Liver lipids in chow-fed, high-fat high-sugar-fed and spontaneously diabetic cynomolgus macaques

Three groups of aged male cynomolgus macaques are compared: healthy animals on chow, animals switched to a high-fat high-sugar diet for about 15 months that became prediabetic, and animals that developed type 2 diabetes spontaneously while on chow. Liver lipids were measured by targeted negative-mode LC-MS/MS, covering phospholipids, free fatty acids and eicosanoids.

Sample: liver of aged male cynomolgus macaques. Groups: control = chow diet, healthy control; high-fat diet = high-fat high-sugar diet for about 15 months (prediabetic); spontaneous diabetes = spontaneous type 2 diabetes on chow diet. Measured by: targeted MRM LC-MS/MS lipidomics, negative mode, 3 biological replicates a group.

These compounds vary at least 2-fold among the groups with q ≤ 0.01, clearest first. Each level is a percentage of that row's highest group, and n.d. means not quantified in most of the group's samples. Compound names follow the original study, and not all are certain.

molecule	control	high-fat diet	spontaneous diabetes
PE 16:1/16:0	100	62	19
PC 16:0/20:2	100	17	54
FA 16:2	20	100	70
PC 18:0/20:2	100	16	41
PE 20:2_16:0	66	21	100
FA 16:1	30	100	31
FA 14:0	49	100	26
FA 17:1	33	100	36
FA 18:1	39	100	45
PE 18:2/20:4	97	34	100
PE 16:0/20:3	100	43	50
PE 18:1/20:4	44	51	100
LPE 0:0/18:1	55	46	100

Myristic, palmitoleic, heptadecenoic and oleic acids (FA 14:0, 16:1, 17:1, 18:1) peak in the liver of the high-fat high-sugar group. This fits the lipid accumulation expected from a fat-rich diet. Several phospholipids carrying a 20:2 chain, such as PC 16:0/20:2 and PC 18:0/20:2, are highest in controls. The diabetic and diet groups differ in both diet and disease status, so they are not a simple dose series.